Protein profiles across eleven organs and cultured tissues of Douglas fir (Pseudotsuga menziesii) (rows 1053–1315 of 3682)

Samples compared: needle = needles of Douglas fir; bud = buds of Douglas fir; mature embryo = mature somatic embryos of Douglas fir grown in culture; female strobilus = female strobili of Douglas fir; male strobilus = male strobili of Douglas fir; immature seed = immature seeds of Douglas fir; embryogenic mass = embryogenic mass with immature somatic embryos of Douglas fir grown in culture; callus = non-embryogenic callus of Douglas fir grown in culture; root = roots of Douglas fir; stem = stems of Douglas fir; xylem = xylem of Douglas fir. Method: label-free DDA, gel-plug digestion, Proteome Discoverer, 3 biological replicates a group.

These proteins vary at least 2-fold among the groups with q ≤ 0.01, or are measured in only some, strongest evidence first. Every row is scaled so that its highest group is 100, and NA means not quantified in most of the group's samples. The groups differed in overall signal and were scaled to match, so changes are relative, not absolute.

gene_or_accession,name,needle,bud,mature embryo,female strobilus,male strobilus,immature seed,embryogenic mass,callus,root,stem,xylem
PSME_00045694-RA,caffeoylshikimate esterase,5,7,11,6,3,4,6,100,13,11,57
PSME_00033517-RA,"probable carotenoid cleavage dioxygenase 4, chloroplastic",100,NA,<1,26,1,12,NA,NA,<1,37,NA
PSME_00000090-RA,40S ribosomal protein S4-3,13,7,13,17,3,100,22,3,10,5,NA
PSME_00040767-RA,60S ribosomal protein L7-2,32,68,44,86,15,100,21,6,54,15,NA
PSME_00032958-RA,nucleosome assembly protein 1,11,51,57,54,54,15,39,30,100,23,9
PSME_00005178-RA,beta-glucosidase 44-like,42,34,12,100,43,8,10,47,25,46,32
PSME_00000339-RA,60S ribosomal protein L11-1-like,59,100,63,100,62,72,70,42,79,59,9
PSME_00052197-RA,not_annotated,NA,NA,2,NA,NA,100,<1,NA,NA,NA,NA
PSME_00003915-RA,ENOYL-ACP REDUCTASE 1 family protein,33,13,100,5,63,53,24,24,14,15,4
PSME_00021747-RA,Defensin MtDef4.4,NA,7,2,13,NA,100,NA,2,14,61,NA
PSME_00018242-RA,delta-1-pyrroline-5-carboxylate synthase,3,68,13,70,48,17,18,NA,NA,100,NA
PSME_00051006-RA,24-methylene lophenol C-24 methyltransferase,11,72,20,80,88,14,45,4,100,20,14
PSME_00048485-RA,"peroxiredoxin-2F, mitochondrial isoform X1",93,11,100,NA,3,4,34,62,1,NA,NA
PSME_00012141-RA,LOW QUALITY PROTEIN: probable inactive purple acid phosphatase 1,2,NA,2,NA,NA,NA,12,100,NA,NA,1
PSME_00023872-RA,sucrose synthase 2,6,5,11,2,2,100,4,2,2,3,3
PSME_00026655-RA,ERAD-associated E3 ubiquitin-protein ligase component HRD3A,29,52,69,56,100,55,40,3,35,42,NA
PSME_00026147-RA,4-coumarate--CoA ligase-like 7,100,8,19,3,19,NA,NA,13,13,12,NA
PSME_00055509-RA,blue copper protein-like,100,6,9,NA,9,NA,4,12,16,58,24
PSME_00013351-RA,"chaperonin 60 subunit beta 2, chloroplastic isoform X2",68,25,100,8,18,17,87,65,4,5,16
PSME_00008228-RA,glycerophosphodiester phosphodiesterase GDPDL6,4,3,15,8,25,11,100,62,32,17,38
PSME_00042167-RA,"transketolase, chloroplastic",100,17,25,24,17,16,12,24,22,37,29
PSME_00002680-RA,hydroquinone glucosyltransferase-like,NA,2,1,2,NA,18,7,10,100,1,NA
PSME_00055105-RA,major allergen Pru ar 1,NA,25,NA,100,<1,3,NA,NA,1,2,17
PSME_00030482-RA,"probable glutamyl endopeptidase, chloroplastic isoform X3",93,59,49,100,26,81,71,43,16,96,4
PSME_00020216-RA,"ATPase 1, plasma membrane-type",15,41,61,33,48,38,100,33,45,38,4
PSME_00052690-RA,galacturonosyltransferase 8,4,38,36,58,100,11,98,55,39,17,41
PSME_00013059-RA,Aminopeptidase N,54,15,34,27,43,100,27,22,13,34,9
PSME_00029276-RA,cysteine proteinase RD19a-like,74,17,11,11,33,NA,100,18,42,31,9
PSME_00005540-RA,probably inactive leucine-rich repeat receptor-like protein kinase IMK2,NA,81,100,27,32,82,3,67,83,8,9
PSME_00027843-RA,amidase 1-like isoform X1,100,16,12,15,13,NA,23,17,8,62,12
PSME_00013760-RA,chalcone synthase 1,5,77,15,34,NA,NA,2,2,100,2,NA
PSME_00036920-RA,nucleolar protein 56-like,24,76,54,58,3,78,100,9,16,5,NA
PSME_00005056-RA,CO(2)-response secreted protease,7,3,NA,NA,NA,NA,NA,100,11,15,20
PSME_00003233-RA,"pheophytinase, chloroplastic",100,10,1,10,1,42,1,6,8,12,NA
PSME_00049252-RA,porin family protein,77,36,23,23,34,12,31,42,41,63,100
PSME_00035382-RA,"ATP-dependent zinc metalloprotease FTSH 5, mitochondrial",72,100,49,61,72,6,63,37,67,33,17
PSME_00010223-RA,tetraketide alpha-pyrone reductase 2-like,NA,2,12,12,100,21,46,53,18,16,39
PSME_00019171-RA,purple acid phosphatase 3-like isoform X1,8,5,10,6,4,NA,NA,100,NA,28,11
PSME_00036022-RA,ras-related protein RABA2a,3,32,17,39,43,20,100,49,86,20,10
PSME_00026983-RA,vacuolar-sorting receptor 1-like,NA,15,100,14,42,87,24,6,14,8,3
PSME_00048684-RA,"Phosphatase yidA, putative",86,20,100,13,12,22,37,76,26,2,1
PSME_00018255-RA,"oleoyl-acyl carrier protein thioesterase 2, chloroplastic",NA,16,52,15,100,5,34,NA,10,3,NA
PSME_00031251-RA,hypersensitive-induced response protein 1,37,12,NA,20,14,22,5,100,21,17,25
PSME_00008912-RA,nicotinamidase 2,9,4,47,9,4,85,17,100,9,15,41
PSME_00043205-RA,piriformospora indica-insensitive protein 2,7,100,11,63,29,NA,15,11,12,3,47
PSME_00002205-RA,"asparagine--tRNA ligase, cytoplasmic 1-like",62,73,22,13,21,100,50,23,5,28,NA
PSME_00056724-RA,scopoletin glucosyltransferase-like,NA,NA,NA,NA,100,NA,2,NA,12,21,85
PSME_00013115-RA,,12,21,3,NA,3,NA,NA,40,NA,100,6
PSME_00050958-RA,"acetylornithine aminotransferase, mitochondrial-like",9,12,15,16,22,45,11,11,16,20,100
PSME_00002098-RA,DNA (cytosine-5)-methyltransferase 1-like isoform X1,NA,100,2,37,2,NA,9,NA,4,NA,NA
PSME_00012066-RA,dynamin-related protein 4C-like,23,64,4,100,47,26,21,32,15,47,75
PSME_00012989-RA,photosystem II protein D2 (chloroplast),100,5,1,26,3,NA,NA,1,NA,52,11
PSME_00049267-RA,"allene oxide synthase, chloroplastic-like",100,27,9,40,7,41,25,77,12,37,48
PSME_00011517-RA,protein ROOT HAIR DEFECTIVE 3 homolog 1,17,99,17,100,91,10,31,32,72,40,57
PSME_00037808-RA,mitochondrial outer membrane protein porin of 34 kDa,44,30,25,20,30,10,26,80,23,26,100
PSME_00013252-RA,protein STRUBBELIG-RECEPTOR FAMILY 8,NA,NA,19,6,17,11,100,4,37,NA,2
PSME_00008062-RA,actin-depolymerizing factor 7-like,3,20,15,17,30,45,82,32,100,16,9
PSME_00000594-RA,putative 4-hydroxy-4-methyl-2-oxoglutarate aldolase 2,38,56,38,34,29,64,9,64,39,61,100
PSME_00014860-RA,gamma-glutamyltranspeptidase 3 isoform X2,4,39,NA,82,32,NA,4,5,100,20,20
PSME_00013135-RA,U1 small nuclear ribonucleoprotein A-like,1,5,100,24,7,26,36,64,16,24,4
PSME_00010312-RA,"pyruvate dehydrogenase, putative",9,10,100,11,15,24,13,15,9,8,22
PSME_00055390-RA,plastocyanin-like domain protein,NA,NA,NA,3,100,66,NA,26,7,13,NA
PSME_00029161-RA,"DNA repair protein recA homolog 3, mitochondrial isoform X1",NA,100,26,41,57,NA,54,16,19,6,NA
PSME_00001836-RA,serine/threonine-protein kinase TNNI3K-like,22,41,11,89,68,NA,3,3,100,NA,NA
PSME_00041328-RA,poly(rC)-binding-like protein,70,92,35,61,46,10,30,21,43,68,100
PSME_00022612-RA,dolichyl-diphosphooligosaccharide--protein glycosyltransferase subunit 1A,8,40,61,41,38,100,84,39,23,28,10
PSME_00035988-RA,nucleolin,8,8,100,5,5,34,51,32,NA,10,NA
PSME_00000547-RA,"glycine cleavage system H protein 2, mitochondrial",5,28,40,18,46,45,29,59,47,40,100
PSME_00013743-RA,developmentally-regulated G-protein 3,35,100,95,75,58,32,29,6,41,29,NA
PSME_00040188-RA,"mitochondrial phosphate carrier protein 3, mitochondrial",99,3,2,4,2,NA,100,25,11,28,NA
PSME_00037375-RA,"glucan endo-1,3-beta-glucosidase-like",100,3,20,6,7,9,18,98,2,7,1
PSME_00019732-RA,UF642 l-GalL-responsive protein 1,NA,2,2,NA,3,100,17,8,61,6,NA
PSME_00030624-RA,peroxidase 12,NA,NA,NA,NA,NA,NA,NA,9,100,<1,NA
PSME_00000148-RA,aldo-keto reductase family 4 member C9,46,35,5,34,100,42,4,8,6,41,73
PSME_00003477-RA,probable protein phosphatase 2C 76,20,18,42,12,26,100,12,21,13,26,68
PSME_00027607-RA,tubulin beta-1 chain,12,100,47,73,80,16,42,31,87,24,39
PSME_00051095-RA,UDP-glucosyl transferase 73C3,NA,100,37,60,3,69,9,3,NA,6,NA
PSME_00027058-RA,extensin-2-like,32,6,6,4,NA,NA,16,100,7,3,NA
PSME_00029194-RA,2-oxoglutarate-iron(II)-dependent oxygenase,100,NA,NA,NA,NA,NA,NA,2,NA,NA,NA
PSME_00017169-RA,NADH dehydrogenase,63,51,22,44,55,5,18,26,48,80,100
PSME_00008890-RA,asparagine synthetase,12,2,1,NA,NA,NA,4,100,<1,NA,NA
PSME_00044610-RA,putative 12-oxophytodienoate reductase 11 isoform X2,1,NA,NA,<1,NA,NA,7,2,100,NA,NA
PSME_00027243-RA,heat shock 22K family protein,NA,NA,NA,1,<1,NA,NA,<1,NA,<1,100
PSME_00007835-RA,thioredoxin H-type-like,30,8,6,8,66,90,100,42,20,33,71
PSME_00053452-RA,"pyruvate kinase, cytosolic isozyme",41,2,48,NA,NA,82,36,100,55,39,53
PSME_00018733-RA,"carotenoid 9,10(9',10')-cleavage dioxygenase",100,NA,NA,3,NA,NA,NA,1,NA,12,2
PSME_00047572-RA,caleosin isoform X1,13,4,7,6,3,NA,12,26,31,100,6
PSME_00048212-RA,,14,32,21,33,100,21,100,69,12,62,80
PSME_00040173-RA,bifunctional epoxide hydrolase 2-like,30,2,10,9,2,100,NA,2,61,NA,NA
PSME_00040829-RA,probable polygalacturonase,5,NA,NA,14,5,5,15,33,2,100,8
PSME_00055723-RA,"50S ribosomal protein L31, chloroplastic",100,7,2,7,NA,NA,NA,NA,NA,NA,NA
PSME_00006706-RA,"acyl-coenzyme A oxidase 4, peroxisomal",31,6,46,7,11,100,13,21,6,5,NA
PSME_00030114-RA,peroxidase 12-like,12,<1,NA,NA,NA,NA,NA,53,100,NA,NA
PSME_00037123-RA,"dihydrolipoyllysine-residue acetyltransferase component 5 of pyruvate dehydrogenase complex, chloroplastic",7,26,42,32,100,49,33,31,17,26,24
PSME_00039689-RA,malate dehydrogenase,100,16,12,21,39,22,14,18,26,18,20
PSME_00014613-RA,DNA replication licensing factor MCM6,NA,100,16,42,4,NA,33,4,5,3,NA
PSME_00025934-RA,glyceraldehyde-3-phosphate dehydrogenase B,2,21,NA,50,30,NA,NA,NA,2,100,NA
PSME_00021291-RA,phosphoenolpyruvate carboxylase 4-like,42,5,100,57,29,81,18,NA,3,55,NA
PSME_00041976-RA,dihydropyrimidinase,10,2,NA,NA,NA,NA,NA,NA,NA,56,100
PSME_00025843-RA,syntaxin-22-like,30,22,12,15,24,18,13,20,24,34,100
PSME_00018671-RA,RNA-binding family protein isoform 1,12,23,21,24,25,8,15,17,32,25,100
PSME_00019907-RA,LOW QUALITY PROTEIN: probable nucleoredoxin 1,39,NA,NA,6,5,100,23,96,5,18,38
PSME_00027399-RA,"ketol-acid reductoisomerase, chloroplast precursor, putative",13,11,100,2,7,22,40,94,14,5,NA
PSME_00006428-RA,universal stress protein A-like protein isoform X2,3,7,4,9,5,4,10,100,33,10,10
PSME_00055208-RA,not_annotated,2,7,2,3,2,NA,3,3,2,100,NA
PSME_00031680-RA,"delta-aminolevulinic acid dehydratase, chloroplastic isoform X1",100,20,10,30,18,12,14,13,19,38,22
PSME_00050349-RA,Chain A family protein,100,3,5,4,4,NA,NA,53,10,35,50
PSME_00004352-RA,,NA,3,NA,2,NA,100,NA,2,3,NA,NA
PSME_00013615-RA,Endoplasmic reticulum vesicle transporter protein isoform 1,18,46,66,82,42,100,51,8,51,32,11
PSME_00046203-RA,"linoleate 9S-lipoxygenase 5, chloroplastic-like isoform X2",NA,NA,1,100,3,NA,NA,NA,NA,NA,NA
PSME_00037997-RA,Multiprotein bridging factor 1B,27,100,45,54,52,25,8,12,49,43,30
PSME_00001090-RA,clathrin heavy chain 1-like,7,11,29,19,11,100,22,14,11,12,10
PSME_00023819-RA,"glucan endo-1,3-beta-glucosidase GII-like",70,NA,10,NA,NA,NA,2,100,NA,<1,NA
PSME_00026301-RA,leucine-rich repeat extensin-like protein 4,NA,9,12,31,22,100,94,30,17,8,60
PSME_00042423-RA,60S ribosomal protein L10,17,23,25,28,7,100,24,8,10,6,NA
PSME_00046409-RA,"thioredoxin-like 2, chloroplastic",100,7,3,3,4,3,2,7,4,12,NA
PSME_00016742-RA,"alpha-1,4 glucan phosphorylase L isozyme, chloroplastic/amyloplastic",46,15,38,24,27,100,15,34,20,91,8
PSME_00033903-RA,"L-ascorbate peroxidase, cytosolic",65,34,20,9,39,79,82,71,100,31,13
PSME_00002972-RA,plasma membrane-associated cation-binding protein 1,2,NA,NA,NA,2,NA,26,NA,100,NA,NA
PSME_00000575-RA,"anthranilate synthase alpha subunit 2, chloroplastic isoform X2",7,60,71,43,38,100,66,65,13,3,NA
PSME_00006679-RA,alcohol dehydrogenase class-3-like,100,17,15,19,25,22,58,83,46,51,5
PSME_00047366-RA,maturation protein PM3,NA,5,100,NA,NA,NA,<1,2,3,4,10
PSME_00026488-RA,Alpha-amylase isozyme 2A,23,29,71,45,100,29,5,23,8,44,18
PSME_00053340-RA,"alpha,alpha-trehalose-phosphate synthase",99,7,100,15,NA,34,5,49,7,70,17
PSME_00011787-RA,YTH domain-containing family protein 2,NA,5,28,8,18,NA,100,16,16,3,21
PSME_00031808-RA,Uncharacterized protein isoform 1,100,9,10,8,26,11,3,23,25,30,6
PSME_00005643-RA,probable phospholipid hydroperoxide glutathione peroxidase,100,1,3,16,18,NA,3,6,13,78,97
PSME_00013324-RA,lipase-like PAD4,100,15,31,6,48,84,14,77,34,74,15
PSME_00000862-RA,glutathione S-transferase L3-like isoform X1,98,8,32,8,26,38,74,50,100,32,40
PSME_00045239-RA,pathogen-related protein,13,9,2,NA,3,3,12,5,100,6,NA
PSME_00047468-RA,probable nucleoredoxin 1,14,12,36,8,6,61,9,100,18,18,6
PSME_00002208-RA,lipoxygenase isoform X1,NA,NA,10,NA,2,NA,25,100,5,2,11
PSME_00026704-RA,protein YLS2-like,18,1,100,NA,4,78,3,5,6,2,55
PSME_00049291-RA,profilin-1,13,50,20,19,48,27,28,15,62,31,100
PSME_00040617-RA,protein fluG isoform X3,17,2,41,3,NA,10,12,100,34,7,NA
PSME_00030752-RA,"glucan endo-1,3-beta-glucosidase 12-like",10,100,8,57,43,NA,9,NA,5,NA,NA
PSME_00005505-RA,nitrile-specifier protein 5,8,12,15,25,35,43,63,75,100,36,34
PSME_00001044-RA,topless-related protein 1 isoform X1,17,32,24,55,24,100,19,21,6,28,4
PSME_00038759-RA,"asparagine--tRNA ligase, cytoplasmic 1-like",60,63,82,91,32,66,100,56,57,53,8
PSME_00045241-RA,,22,NA,NA,NA,NA,NA,1,100,6,5,NA
PSME_00012239-RA,protein ECERIFERUM 26-like,NA,NA,NA,NA,100,4,NA,NA,NA,<1,1
PSME_00044855-RA,GDSL esterase/lipase At1g09390,100,12,9,10,13,23,4,36,18,72,9
PSME_00037614-RA,BAHD acyltransferase DCR,NA,16,NA,77,100,NA,NA,NA,2,NA,NA
PSME_00002229-RA,60S ribosomal protein L13a-4,6,17,39,19,11,100,47,5,7,5,NA
PSME_00036537-RA,"probable ribose-5-phosphate isomerase 3, chloroplastic",17,8,15,9,8,28,10,38,19,33,100
PSME_00026521-RA,E3 ubiquitin-protein ligase RING1-like,14,20,2,19,24,NA,4,8,18,26,100
PSME_00020277-RA,"ATP synthase subunit O, mitochondrial-like",99,32,54,12,26,65,64,100,59,52,8
PSME_00055640-RA,protein TORNADO 2,NA,NA,NA,NA,NA,NA,NA,4,NA,<1,100
PSME_00004180-RA,probable 26S proteasome non-ATPase regulatory subunit 3,19,18,31,22,8,100,43,6,21,11,NA
PSME_00006131-RA,V(D)J recombination-activating protein 2 isoform 3,100,10,14,5,18,23,4,12,24,22,9
PSME_00017219-RA,uncharacterized GPI-anchored protein At1g61900-like,50,23,53,6,18,23,19,59,22,46,100
PSME_00053443-RA,"2-Cys peroxiredoxin BAS1, chloroplastic",100,10,5,15,6,24,24,89,31,35,8
PSME_00025376-RA,dipeptidyl-peptidase 5-like,27,10,9,5,3,12,4,43,9,47,100
PSME_00002216-RA,formin-like protein 5,11,23,29,31,32,40,33,25,30,24,100
PSME_00029074-RA,probable linoleate 9S-lipoxygenase 5 isoform X1,17,NA,NA,100,3,NA,2,NA,NA,23,NA
PSME_00043024-RA,isoflavone reductase-like protein,29,NA,11,3,NA,NA,9,18,100,5,1
PSME_00026580-RA,S-adenosylmethionine synthase 2,30,14,NA,7,100,NA,3,NA,18,NA,NA
PSME_00030838-RA,probable carboxylesterase 8-like,6,23,NA,71,100,NA,NA,17,55,92,76
PSME_00005054-RA,17.1 kDa class II heat shock protein,3,2,35,NA,7,100,NA,NA,27,21,83
PSME_00002985-RA,Beta-glucosidase 17 isoform 2,NA,2,NA,1,NA,NA,<1,NA,100,1,1
PSME_00017996-RA,CUGBP Elav-like family member 5,11,100,40,62,47,48,80,66,41,58,6
PSME_00021951-RA,40S ribosomal protein S13,20,42,63,51,14,100,34,5,42,6,NA
PSME_00045546-RA,"fad oxidoreductase, putative",4,2,49,NA,4,NA,27,100,13,NA,9
PSME_00006455-RA,65-kDa microtubule-associated protein 1,NA,91,54,100,20,18,27,11,50,6,14
PSME_00015789-RA,"4-diphosphocytidyl-2-C-methyl-D-erythritol kinase, chloroplastic/chromoplastic-like",39,49,12,100,17,15,8,4,10,45,58
PSME_00011197-RA,ras GTPase-activating protein-binding protein 1-like,NA,3,58,6,8,33,100,44,4,6,1
PSME_00011516-RA,Strictosidine synthase-like 3,24,53,26,69,100,32,11,38,73,29,47
PSME_00029905-RA,bifunctional aspartate aminotransferase and glutamate/aspartate-prephenate aminotransferase,100,64,16,54,19,12,28,34,55,15,63
PSME_00000864-RA,glutathione S-transferase L3-like isoform X1,100,15,37,35,19,58,30,39,9,19,NA
PSME_00045024-RA,probable aldo-keto reductase 4,40,20,52,8,9,100,10,64,67,14,NA
PSME_00052480-RA,scopoletin glucosyltransferase,100,19,13,5,17,NA,21,15,9,33,70
PSME_00035401-RA,cyclin-dependent kinase B1-1,48,20,12,25,25,22,15,23,23,31,100
PSME_00017189-RA,"alpha-galactosidase/alpha-n-acetylgalactosaminidase, putative",NA,19,49,4,33,46,36,100,6,55,58
PSME_00010900-RA,beta-galactosidase 9,100,14,16,15,7,10,2,93,9,86,75
PSME_00039171-RA,haloacid dehalogenase-like hydrolase domain-containing protein 3,7,11,9,5,8,8,14,100,23,13,30
PSME_00006284-RA,E3 ubiquitin-protein ligase UPL1-like,38,100,44,98,93,58,75,41,54,65,7
PSME_00028941-RA,low-temperature-induced cysteine proteinase,53,20,21,9,100,14,41,90,44,42,32
PSME_00011075-RA,"chaperonin CPN60-2, mitochondrial",13,17,15,14,14,25,53,100,26,7,6
PSME_00000498-RA,"peptidyl-prolyl cis-trans isomerase CYP38, chloroplastic isoform X2",100,2,NA,2,NA,NA,NA,NA,NA,9,NA
PSME_00013040-RA,"ATP synthase subunit beta, mitochondrial",73,32,17,25,30,17,23,26,35,50,100
PSME_00038428-RA,chloride conductance regulatory protein ICln,13,76,26,50,48,100,37,4,36,42,36
PSME_00012870-RA,Coatomer subunit beta-1,31,26,8,100,31,15,NA,12,2,38,9
PSME_00047616-RA,glutaredoxin,100,22,28,15,19,20,15,10,21,25,85
PSME_00028787-RA,Rieske (2Fe-2S) domain-containing protein,100,3,4,11,NA,NA,NA,NA,NA,32,5
PSME_00048930-RA,21 kDa protein,NA,NA,NA,3,33,NA,100,11,NA,2,57
PSME_00041329-RA,oxidoreductase,5,NA,NA,10,4,NA,5,8,100,29,46
PSME_00020472-RA,O-fucosyltransferase family protein,NA,24,3,21,22,5,3,NA,100,8,6
PSME_00039672-RA,stress-related protein-like,14,4,12,4,100,3,5,NA,16,23,25
PSME_00028387-RA,blue copper protein-like,NA,1,2,1,NA,NA,21,100,9,NA,4
PSME_00032929-RA,cytosolic Fe-S cluster assembly factor NBP35,8,25,20,25,49,14,10,12,34,10,100
PSME_00026001-RA,,100,NA,11,NA,NA,NA,2,6,NA,34,NA
PSME_00016437-RA,LIM domain-containing protein WLIM1 isoform X1,39,27,8,27,43,8,13,14,100,20,NA
PSME_00009835-RA,photosystem II 47 kDa protein (chloroplast),100,3,NA,12,4,NA,NA,NA,NA,25,NA
PSME_00004437-RA,aminopeptidase M1,NA,5,26,11,7,100,78,46,8,13,8
PSME_00026859-RA,germin-like protein 5,58,16,3,NA,4,NA,<1,6,16,100,NA
PSME_00014377-RA,"glutathione-s-transferase theta, gst, putative",100,1,NA,11,NA,NA,1,8,2,13,2
PSME_00012693-RA,putative proline--tRNA ligase C19C7.06,3,20,32,17,100,82,54,4,8,53,21
PSME_00010814-RA,DEAD-box ATP-dependent RNA helicase 20,17,15,41,17,13,18,100,45,5,15,NA
PSME_00025477-RA,"L-galactono-1,4-lactone dehydrogenase, mitochondrial",100,48,33,89,58,49,39,69,92,44,8
PSME_00002451-RA,RNA polymerase II degradation factor 1-like isoform X3,86,10,100,10,23,55,80,46,11,33,6
PSME_00034437-RA,uracil phosphoribosyltransferase,100,27,17,17,13,11,5,22,4,15,29
PSME_00000181-RA,26S proteasome AAA-ATPase subunit family protein,5,12,7,20,43,49,63,84,100,33,3
PSME_00024118-RA,Rubredoxin family protein,100,NA,NA,2,1,NA,NA,NA,1,8,2
PSME_00032965-RA,protease Do-like 7 isoform X2,7,33,4,42,7,12,9,100,65,25,16
PSME_00017932-RA,glutathione S-transferase U17,2,NA,NA,NA,NA,NA,20,100,91,NA,NA
PSME_00026337-RA,protein IQ-DOMAIN 31-like,NA,32,14,100,NA,NA,7,2,24,NA,NA
PSME_00045047-RA,protein YLS2-like,74,2,9,1,10,12,9,44,5,12,100
PSME_00013809-RA,4-coumarate--CoA ligase-like 5,21,27,30,18,5,36,22,70,34,35,100
PSME_00000131-RA,"ATP-dependent Clp protease ATP-binding subunit clpA homolog CD4B, chloroplastic",5,100,52,91,23,NA,74,26,36,7,49
PSME_00006079-RA,"CBS domain-containing protein CBSX3, mitochondrial-like",14,6,14,5,12,19,15,100,17,22,7
PSME_00045104-RA,synaptotagmin-2,4,95,100,80,98,15,19,NA,12,6,NA
PSME_00000091-RA,"dihydrolipoyl dehydrogenase, mitochondrial-like",100,25,14,26,29,22,26,64,35,45,33
PSME_00003124-RA,UDP-glucose:glycoprotein glucosyltransferase,60,56,70,100,40,59,92,15,24,47,7
PSME_00051409-RA,"naringenin,2-oxoglutarate 3-dioxygenase-like",30,100,4,89,11,1,NA,<1,64,4,<1
PSME_00019243-RA,GMP synthase,17,43,15,57,100,3,14,8,74,13,NA
PSME_00026799-RA,nucleolin,8,100,100,25,13,19,83,87,49,28,NA
PSME_00006922-RA,"N-alpha-acetyltransferase 15, NatA auxiliary subunit-like isoform X2",88,68,34,96,13,100,39,4,73,44,NA
PSME_00001498-RA,"glucan endo-1,3-beta-glucosidase 7",11,5,2,22,12,NA,60,50,6,39,100
PSME_00023723-RA,"1-deoxy-D-xylulose 5-phosphate reductoisomerase, chloroplastic",41,26,3,100,7,4,7,8,10,23,3
PSME_00002857-RA,putative receptor-like protein kinase At4g00960,5,NA,3,NA,NA,100,NA,NA,11,7,NA
PSME_00010083-RA,tropinone reductase homolog At1g07440-like isoform X1,14,19,60,17,11,49,13,24,12,29,100
PSME_00024781-RA,"15-cis-phytoene desaturase, chloroplastic/chromoplastic-like",100,NA,NA,2,NA,NA,2,NA,NA,12,NA
PSME_00019786-RA,elongation factor 1-gamma,17,36,97,38,35,100,94,31,7,9,NA
PSME_00018807-RA,lipoxygenase isoform X1,NA,9,2,NA,3,100,<1,NA,NA,NA,NA
PSME_00023630-RA,caffeoylshikimate esterase-like isoform X1,56,100,4,55,28,8,13,9,40,29,21
PSME_00026950-RA,"acetyl-CoA acetyltransferase, cytosolic 1",100,25,23,28,19,15,13,24,22,39,45
PSME_00015805-RA,"enolase 1, chloroplastic",8,14,51,22,100,60,12,22,30,14,10
PSME_00003939-RA,"prolycopene isomerase, chloroplastic",100,3,NA,4,NA,5,NA,NA,NA,6,NA
PSME_00013095-RA,"2-oxoglutarate dehydrogenase, mitochondrial",44,27,20,32,16,100,27,20,7,50,NA
PSME_00020105-RA,dynamin-related protein 5A,22,26,9,49,34,22,47,12,100,17,5
PSME_00000001-RA,Superoxide dismutase,100,19,28,9,27,50,37,93,49,64,55
PSME_00005678-RA,alpha-galactosidase,6,4,1,6,6,NA,8,<1,100,1,NA
PSME_00024453-RA,"linoleate 13S-lipoxygenase 2-1, chloroplastic-like, partial",NA,42,2,28,3,NA,NA,100,NA,5,NA
PSME_00031466-RA,expansin-A8,NA,NA,NA,NA,100,3,NA,NA,NA,1,NA
PSME_00003390-RA,catalase isozyme 1-like,13,4,59,2,3,NA,7,100,4,4,8
PSME_00012515-RA,"LOW QUALITY PROTEIN: alpha-glucan phosphorylase, H isozyme-like",47,16,85,10,19,51,25,22,22,100,46
PSME_00031310-RA,Putative pterin-4-alpha-carbinolamine dehydratase,92,5,100,7,NA,NA,68,28,NA,4,NA
PSME_00010844-RA,mitochondrial-processing peptidase subunit alpha-like,54,38,13,29,39,24,36,47,47,52,100
PSME_00002665-RA,poly,4,2,100,4,NA,NA,19,4,2,NA,NA
PSME_00019626-RA,multicopper oxidase LPR2-like,2,2,2,3,100,NA,2,3,3,1,7
PSME_00042705-RA,Flavonol synthase,NA,24,7,24,2,NA,NA,NA,100,NA,23
PSME_00044236-RA,11-beta-hydroxysteroid dehydrogenase-like 5,NA,NA,5,NA,NA,100,NA,NA,NA,NA,1
PSME_00017871-RA,subtilisin-like protease,11,100,21,100,84,32,10,23,26,28,16
PSME_00031628-RA,60S ribosomal protein L6-like,6,30,54,61,4,100,48,2,32,9,NA
PSME_00037181-RA,programmed cell death protein 4,16,67,100,33,86,73,46,24,54,30,11
PSME_00052158-RA,glutathione S-transferase U17-like,100,31,NA,24,4,NA,5,9,3,95,NA
PSME_00008710-RA,"chaperonin CPN60-like 2, mitochondrial-like",34,15,11,11,20,32,47,100,38,28,22
PSME_00011086-RA,60S ribosomal protein L7a,6,17,40,33,2,100,13,7,11,3,NA
PSME_00044726-RA,GDSL esterase/lipase At5g22810,NA,100,61,27,4,13,NA,NA,NA,NA,NA
PSME_00006299-RA,methylthioribose kinase,52,24,43,32,8,77,53,100,38,61,47
PSME_00050594-RA,"gibberellin 20-oxidase, putative",100,NA,NA,NA,17,NA,2,14,NA,NA,NA
PSME_00020650-RA,probable galactinol--sucrose galactosyltransferase 2 isoform X1,10,5,5,39,100,5,NA,7,13,6,7
PSME_00045229-RA,GDSL esterase/lipase At3g26430-like,4,27,8,58,48,45,28,21,57,64,100
PSME_00027719-RA,"uv excision repair protein rad23, putative",12,37,24,33,27,11,19,16,28,23,100
PSME_00044523-RA,protein COBRA-like isoform X1,19,44,8,55,100,32,34,2,94,21,33
PSME_00006186-RA,"citrate synthase, mitochondrial",100,35,16,13,24,12,16,53,27,35,27
PSME_00020335-RA,syntaxin-22,29,24,10,40,59,5,31,11,100,63,53
PSME_00005680-RA,"ADP,ATP carrier protein 3, mitochondrial",2,NA,15,20,16,NA,100,64,32,45,NA
PSME_00049394-RA,ROP interactive partner 5 isoform 2,28,100,12,62,NA,NA,72,8,43,11,NA
PSME_00012180-RA,U-box domain-containing protein 72-like,23,100,70,66,41,27,61,18,30,49,7
PSME_00026944-RA,zinc finger CCCH domain-containing protein 24,4,44,30,21,10,2,18,100,11,14,2
PSME_00027789-RA,syntaxin-132,13,26,8,34,51,5,35,37,100,27,43
PSME_00044951-RA,MLP-like protein 423,12,17,100,31,14,11,1,NA,6,NA,9